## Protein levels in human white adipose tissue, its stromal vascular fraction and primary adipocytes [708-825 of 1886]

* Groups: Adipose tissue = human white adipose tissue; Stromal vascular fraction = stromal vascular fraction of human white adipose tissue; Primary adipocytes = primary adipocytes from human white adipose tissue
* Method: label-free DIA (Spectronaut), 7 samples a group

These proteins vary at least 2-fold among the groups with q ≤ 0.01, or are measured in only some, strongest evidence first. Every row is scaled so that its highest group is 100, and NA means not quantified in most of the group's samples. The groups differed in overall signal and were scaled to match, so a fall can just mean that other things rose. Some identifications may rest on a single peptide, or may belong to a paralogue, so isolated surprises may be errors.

* AP1M2 (Isoform of Q9Y6Q5, MHD domain-containing protein) [K7EJJ1] — Adipose tissue = 100, Stromal vascular fraction = 12, Primary adipocytes = 31
* TTC7B (Tetratricopeptide repeat protein 7B) [Q86TV6] — Adipose tissue = 24, Stromal vascular fraction = 35, Primary adipocytes = 100
* HNRNPUL2 (Heterogeneous nuclear ribonucleoprotein U-like protein 2) [Q1KMD3] — Adipose tissue = 46, Stromal vascular fraction = 100, Primary adipocytes = 32
* FSHR (Follicle-stimulating hormone receptor) [P23945] — Adipose tissue = 22, Stromal vascular fraction = 100, Primary adipocytes = NA
* IMPDH1 (Inosine-5'-monophosphate dehydrogenase 1) [P20839] — Adipose tissue = 66, Stromal vascular fraction = 100, Primary adipocytes = 29
* LAMA3 (Laminin subunit alpha-3) [Q16787] — Adipose tissue = 46, Stromal vascular fraction = 30, Primary adipocytes = 100
* LGMN (Legumain) [Q99538] — Adipose tissue = 20, Stromal vascular fraction = 100, Primary adipocytes = NA
* CFH (Complement factor H) [P08603] — Adipose tissue = 100, Stromal vascular fraction = 23, Primary adipocytes = NA
* H3C15 (Histone H3.2) [Q71DI3] — Adipose tissue = 17, Stromal vascular fraction = 100, Primary adipocytes = NA
* SRSF7 (Serine/arginine-rich splicing factor 7) [Q16629] — Adipose tissue = 41, Stromal vascular fraction = 100, Primary adipocytes = 34
* PARVA (Alpha-parvin) [Q9NVD7] — Adipose tissue = 100, Stromal vascular fraction = 35, Primary adipocytes = 94
* DDHD2 (Triacylglycerol hydrolase DDHD2) [O94830] — Adipose tissue = 84, Stromal vascular fraction = 33, Primary adipocytes = 100
* NCL (Nucleolin) [P19338] — Adipose tissue = 65, Stromal vascular fraction = 100, Primary adipocytes = 35
* S100A6 (Protein S100-A6) [P06703] — Adipose tissue = 23, Stromal vascular fraction = 100, Primary adipocytes = NA
* PDS5B (Sister chromatid cohesion protein PDS5 homolog B) [Q9NTI5] — Adipose tissue = 40, Stromal vascular fraction = 100, Primary adipocytes = 29
* CPT1A (Carnitine O-palmitoyltransferase 1, liver isoform) [P50416] — Adipose tissue = 32, Stromal vascular fraction = 100, Primary adipocytes = NA
* SBDS (Ribosome maturation protein SBDS) [Q9Y3A5] — Adipose tissue = 62, Stromal vascular fraction = 36, Primary adipocytes = 100
* OXLD1 (Oxidoreductase-like domain-containing protein 1) [Q5BKU9] — Adipose tissue = 50, Stromal vascular fraction = 24, Primary adipocytes = 100
* SRXN1 (Sulfiredoxin-1) [Q9BYN0] — Adipose tissue = NA, Stromal vascular fraction = 100, Primary adipocytes = 26
* LRRC25 (Leucine-rich repeat-containing protein 25) [Q8N386] — Adipose tissue = 24, Stromal vascular fraction = 100, Primary adipocytes = NA
* PDIA5 (Protein disulfide-isomerase A5) [Q14554] — Adipose tissue = 49, Stromal vascular fraction = 100, Primary adipocytes = 27
* EEF1A2 (Elongation factor 1-alpha 2) [Q05639] — Adipose tissue = 43, Stromal vascular fraction = 33, Primary adipocytes = 100
* NDUFB7 (NADH dehydrogenase [ubiquinone] 1 beta subcomplex subunit 7) [P17568] — Adipose tissue = 25, Stromal vascular fraction = 44, Primary adipocytes = 100
* EHD1 (EH domain-containing protein 1) [Q9H4M9] — Adipose tissue = 57, Stromal vascular fraction = 39, Primary adipocytes = 100
* GABPA (GA-binding protein alpha chain) [Q06546] — Adipose tissue = 54, Stromal vascular fraction = 100, Primary adipocytes = 26
* GPT (Alanine aminotransferase 1) [P24298] — Adipose tissue = 44, Stromal vascular fraction = NA, Primary adipocytes = 100
* HNRNPH2 (Heterogeneous nuclear ribonucleoprotein H2) [P55795] — Adipose tissue = 86, Stromal vascular fraction = 100, Primary adipocytes = 38
* IGHV1-18/IGHV1-2 (Immunoglobulin heavy variable 1-18) [A0A0C4DH31] — Adipose tissue = 100, Stromal vascular fraction = 15, Primary adipocytes = NA
* JAGN1 (Protein jagunal homolog 1) [Q8N5M9] — Adipose tissue = 28, Stromal vascular fraction = 37, Primary adipocytes = 100
* SLC44A2 (Choline transporter-like protein 2) [Q8IWA5] — Adipose tissue = 42, Stromal vascular fraction = 100, Primary adipocytes = 31
* LUC7L2 (Putative RNA-binding protein Luc7-like 2) [Q9Y383] — Adipose tissue = 35, Stromal vascular fraction = 100, Primary adipocytes = 35
* SDCBP (Syntenin-1) [O00560] — Adipose tissue = 31, Stromal vascular fraction = 100, Primary adipocytes = 76
* SPHK2 (Sphingosine kinase 2) [Q9NRA0] — Adipose tissue = NA, Stromal vascular fraction = 23, Primary adipocytes = 100
* ITGA2B (Integrin alpha-IIb) [P08514] — Adipose tissue = 65, Stromal vascular fraction = 100, Primary adipocytes = 15
* CADM1 (Cell adhesion molecule 1) [Q9BY67] — Adipose tissue = 100, Stromal vascular fraction = 29, Primary adipocytes = NA
* ELMO2 (Engulfment and cell motility protein 2) [Q96JJ3] — Adipose tissue = 75, Stromal vascular fraction = 100, Primary adipocytes = 31
* ARPIN (Arpin) [Q7Z6K5] — Adipose tissue = 100, Stromal vascular fraction = 62, Primary adipocytes = 33
* SF3A1 (Splicing factor 3A subunit 1) [Q15459] — Adipose tissue = 57, Stromal vascular fraction = 100, Primary adipocytes = 30
* CISD1 (CDGSH iron-sulfur domain-containing protein 1) [Q9NZ45] — Adipose tissue = 34, Stromal vascular fraction = 35, Primary adipocytes = 100
* LMO7 (LIM domain only protein 7) [Q8WWI1] — Adipose tissue = 100, Stromal vascular fraction = 26, Primary adipocytes = NA
* SLC25A20 (Mitochondrial carnitine/acylcarnitine carrier protein) [O43772] — Adipose tissue = 34, Stromal vascular fraction = 37, Primary adipocytes = 100
* WDR18 (WD repeat-containing protein 18) [Q9BV38] — Adipose tissue = 44, Stromal vascular fraction = 100, Primary adipocytes = 30
* HNMT (Histamine N-methyltransferase) [P50135] — Adipose tissue = 54, Stromal vascular fraction = 34, Primary adipocytes = 100
* PDK3 ([Pyruvate dehydrogenase (acetyl-transferring)] kinase isozyme 3, mitochondrial) [Q15120] — Adipose tissue = 29, Stromal vascular fraction = 100, Primary adipocytes = NA
* HNRNPC (Isoform of P07910, RRM domain-containing protein) [B4DY08] — Adipose tissue = 38, Stromal vascular fraction = 100, Primary adipocytes = 34
* OSTF1 (Osteoclast-stimulating factor 1) [Q92882] — Adipose tissue = 36, Stromal vascular fraction = 100, Primary adipocytes = 33
* MRC2 (C-type mannose receptor 2) [Q9UBG0] — Adipose tissue = 50, Stromal vascular fraction = 100, Primary adipocytes = 20
* NUDT21 (Cleavage and polyadenylation specificity factor subunit 5) [O43809] — Adipose tissue = 47, Stromal vascular fraction = 100, Primary adipocytes = 25
* PRPF40A (Pre-mRNA-processing factor 40 homolog A) [O75400] — Adipose tissue = 33, Stromal vascular fraction = 100, Primary adipocytes = 24
* NFU1 (NFU1 iron-sulfur cluster scaffold homolog, mitochondrial) [Q9UMS0] — Adipose tissue = 45, Stromal vascular fraction = 31, Primary adipocytes = 100
* NDRG1 (Protein NDRG1) [Q92597] — Adipose tissue = 48, Stromal vascular fraction = 39, Primary adipocytes = 100
* PNP (Purine nucleoside phosphorylase) [P00491] — Adipose tissue = 72, Stromal vascular fraction = 100, Primary adipocytes = 22
* MRC1 (Macrophage mannose receptor 1) [P22897] — Adipose tissue = 38, Stromal vascular fraction = 100, Primary adipocytes = NA
* DDX39B (Spliceosome RNA helicase DDX39B) [Q13838] — Adipose tissue = 40, Stromal vascular fraction = 100, Primary adipocytes = 34
* ZFR (Zinc finger RNA-binding protein) [Q96KR1] — Adipose tissue = 40, Stromal vascular fraction = 100, Primary adipocytes = 44
* SMTN (Smoothelin) [P53814] — Adipose tissue = 14, Stromal vascular fraction = 14, Primary adipocytes = 100
* ITFG1 (T-cell immunomodulatory protein) [Q8TB96] — Adipose tissue = 100, Stromal vascular fraction = NA, Primary adipocytes = 29
* TOMM70 (Mitochondrial import receptor subunit TOM70) [O94826] — Adipose tissue = 80, Stromal vascular fraction = 36, Primary adipocytes = 100
* GIPC1 (PDZ domain-containing protein GIPC1) [O14908] — Adipose tissue = 67, Stromal vascular fraction = 34, Primary adipocytes = 100
* RPA1 (Replication protein A 70 kDa DNA-binding subunit) [P27694] — Adipose tissue = 38, Stromal vascular fraction = 100, Primary adipocytes = 28
* H3C1 (Histone H3.1) [P68431] — Adipose tissue = 23, Stromal vascular fraction = 100, Primary adipocytes = 52
* NEK7 (Serine/threonine-protein kinase Nek7) [Q8TDX7] — Adipose tissue = 53, Stromal vascular fraction = 35, Primary adipocytes = 100
* SIRPA (Tyrosine-protein phosphatase non-receptor type substrate 1) [P78324] — Adipose tissue = 65, Stromal vascular fraction = 100, Primary adipocytes = 27
* C4BPA (C4b-binding protein alpha chain) [P04003] — Adipose tissue = 100, Stromal vascular fraction = 28, Primary adipocytes = NA
* ALDH4A1 (Delta-1-pyrroline-5-carboxylate dehydrogenase, mitochondrial) [P30038] — Adipose tissue = 67, Stromal vascular fraction = 33, Primary adipocytes = 100
* CDH5 (Cadherin-5) [P33151] — Adipose tissue = 96, Stromal vascular fraction = 100, Primary adipocytes = 22
* LSP1 (Lymphocyte-specific protein 1) [P33241] — Adipose tissue = 21, Stromal vascular fraction = 100, Primary adipocytes = NA
* PDE3B (cGMP-inhibited 3',5'-cyclic phosphodiesterase 3B) [Q13370] — Adipose tissue = 79, Stromal vascular fraction = 30, Primary adipocytes = 100
* ELAVL1 (ELAV-like protein 1) [Q15717] — Adipose tissue = 61, Stromal vascular fraction = 100, Primary adipocytes = 39
* ALB (Albumin) [P02768] — Adipose tissue = 100, Stromal vascular fraction = 23, Primary adipocytes = 25
* IGHG3 (Immunoglobulin heavy constant gamma 3) [P01860] — Adipose tissue = 100, Stromal vascular fraction = 20, Primary adipocytes = NA
* CNPY4 (Protein canopy homolog 4) [Q8N129] — Adipose tissue = 68, Stromal vascular fraction = 100, Primary adipocytes = 28
* SSR1 (Translocon-associated protein subunit alpha) [P43307] — Adipose tissue = 25, Stromal vascular fraction = 100, Primary adipocytes = 24
* PLEC (Plectin) [Q15149] — Adipose tissue = 85, Stromal vascular fraction = 100, Primary adipocytes = 40
* DYNLT3 (Dynein light chain Tctex-type 3) [P51808] — Adipose tissue = 25, Stromal vascular fraction = 100, Primary adipocytes = NA
* KHDRBS1 (KH domain-containing, RNA-binding, signal transduction-associated protein 1) [Q07666] — Adipose tissue = 54, Stromal vascular fraction = 100, Primary adipocytes = 38
* SLC1A3 (Excitatory amino acid transporter 1) [P43003] — Adipose tissue = 32, Stromal vascular fraction = 32, Primary adipocytes = 100
* NIBAN2 (Protein Niban 2) [Q96TA1] — Adipose tissue = 93, Stromal vascular fraction = 100, Primary adipocytes = 19
* CMAS (N-acylneuraminate cytidylyltransferase) [Q8NFW8] — Adipose tissue = 46, Stromal vascular fraction = 100, Primary adipocytes = 25
* RALA (Ras-related protein Ral-A) [P11233] — Adipose tissue = 65, Stromal vascular fraction = 29, Primary adipocytes = 100
* PALM2AKAP2 (PALM2-AKAP2 fusion protein) [Q9Y2D5] — Adipose tissue = 100, Stromal vascular fraction = 32, Primary adipocytes = 89
* STEAP4 (Metalloreductase STEAP4) [Q687X5] — Adipose tissue = 66, Stromal vascular fraction = 100, Primary adipocytes = 19
* HNRNPA2B1 (Heterogeneous nuclear ribonucleoproteins A2/B1) [P22626] — Adipose tissue = 53, Stromal vascular fraction = 100, Primary adipocytes = 40
* BCL2L13 (Bcl-2-like protein 13) [Q9BXK5] — Adipose tissue = 75, Stromal vascular fraction = 25, Primary adipocytes = 100
* IGHV3-7 (Immunoglobulin heavy variable 3-7) [P01780] — Adipose tissue = 100, Stromal vascular fraction = 22, Primary adipocytes = NA
* VLDLR (Very low-density lipoprotein receptor) [P98155] — Adipose tissue = 100, Stromal vascular fraction = 29, Primary adipocytes = 87
* SSR4 (Translocon-associated protein subunit delta) [P51571] — Adipose tissue = 41, Stromal vascular fraction = 100, Primary adipocytes = 69
* POLR2B (DNA-directed RNA polymerase II subunit RPB2) [P30876] — Adipose tissue = 46, Stromal vascular fraction = 100, Primary adipocytes = 26
* ANXA6 (Annexin A6) [P08133] — Adipose tissue = 48, Stromal vascular fraction = 43, Primary adipocytes = 100
* RCC1 (Regulator of chromosome condensation) [P18754] — Adipose tissue = 42, Stromal vascular fraction = 100, Primary adipocytes = 26
* HSD11B1 (11-beta-hydroxysteroid dehydrogenase 1) [P28845] — Adipose tissue = 43, Stromal vascular fraction = 21, Primary adipocytes = 100
* NAP1L1 (Nucleosome assembly protein 1-like 1) [P55209] — Adipose tissue = 26, Stromal vascular fraction = 28, Primary adipocytes = 100
* ALDH5A1 (Succinate-semialdehyde dehydrogenase, mitochondrial) [P51649] — Adipose tissue = 91, Stromal vascular fraction = 38, Primary adipocytes = 100
* DYM (Dymeclin) [Q7RTS9] — Adipose tissue = 60, Stromal vascular fraction = 37, Primary adipocytes = 100
* CES2 (Cocaine esterase) [O00748] — Adipose tissue = 59, Stromal vascular fraction = 26, Primary adipocytes = 100
* STING1 (Stimulator of interferon genes protein) [Q86WV6] — Adipose tissue = 30, Stromal vascular fraction = 100, Primary adipocytes = NA
* TMEM11 (Transmembrane protein 11, mitochondrial) [P17152] — Adipose tissue = 47, Stromal vascular fraction = 31, Primary adipocytes = 100
* HRG (Histidine-rich glycoprotein) [P04196] — Adipose tissue = 100, Stromal vascular fraction = 30, Primary adipocytes = 29
* DDR2 (Discoidin domain-containing receptor 2) [Q16832] — Adipose tissue = 100, Stromal vascular fraction = 38, Primary adipocytes = 89
* PGGT1B (Geranylgeranyl transferase type-1 subunit beta) [P53609] — Adipose tissue = 46, Stromal vascular fraction = 41, Primary adipocytes = 100
* AGO2 (Protein argonaute-2) [Q9UKV8] — Adipose tissue = 71, Stromal vascular fraction = 100, Primary adipocytes = 32
* MTREX (Exosome RNA helicase MTR4) [P42285] — Adipose tissue = 31, Stromal vascular fraction = 100, Primary adipocytes = NA
* INTS2 (Integrator complex subunit 2) [Q9H0H0] — Adipose tissue = 78, Stromal vascular fraction = 100, Primary adipocytes = 27
* SLC35F6 (Solute carrier family 35 member F6) [Q8N357] — Adipose tissue = 46, Stromal vascular fraction = 100, Primary adipocytes = 24
* ADCY6 (Adenylate cyclase type 6) [O43306] — Adipose tissue = 62, Stromal vascular fraction = 30, Primary adipocytes = 100
* HCFC1 (Host cell factor 1) [P51610] — Adipose tissue = 39, Stromal vascular fraction = 100, Primary adipocytes = 27
* CYB5R1 (NADH-cytochrome b5 reductase 1) [Q9UHQ9] — Adipose tissue = 49, Stromal vascular fraction = 40, Primary adipocytes = 100
* LANCL1 (Glutathione S-transferase LANCL1) [O43813] — Adipose tissue = 81, Stromal vascular fraction = 46, Primary adipocytes = 100
* PHKA1 (Phosphorylase b kinase regulatory subunit alpha, skeletal muscle isoform) [P46020] — Adipose tissue = 32, Stromal vascular fraction = 100, Primary adipocytes = NA
* SCRN3 (Secernin-3) [Q0VDG4] — Adipose tissue = 92, Stromal vascular fraction = 33, Primary adipocytes = 100
* ARPC3 (Actin-related protein 2/3 complex subunit 3) [O15145] — Adipose tissue = 60, Stromal vascular fraction = 100, Primary adipocytes = 43
* CTNND1 (Catenin delta-1) [O60716] — Adipose tissue = 75, Stromal vascular fraction = 100, Primary adipocytes = 33
* HACD4 (Very-long-chain (3R)-3-hydroxyacyl-CoA dehydratase 4) [Q5VWC8] — Adipose tissue = 25, Stromal vascular fraction = 100, Primary adipocytes = NA
* BDH2 (Dehydrogenase/reductase SDR family member 6) [Q9BUT1] — Adipose tissue = 53, Stromal vascular fraction = 100, Primary adipocytes = 36
* ABCA8 (ABC-type organic anion transporter ABCA8) [O94911] — Adipose tissue = 52, Stromal vascular fraction = 100, Primary adipocytes = 28
* KLC4 (Kinesin light chain 4) [Q9NSK0] — Adipose tissue = 77, Stromal vascular fraction = 38, Primary adipocytes = 100
* PRKCD (Protein kinase C delta type) [Q05655] — Adipose tissue = 59, Stromal vascular fraction = 34, Primary adipocytes = 100
* SH3BGRL2 (SH3 domain-binding glutamic acid-rich-like protein 2) [Q9UJC5] — Adipose tissue = 84, Stromal vascular fraction = 100, Primary adipocytes = 33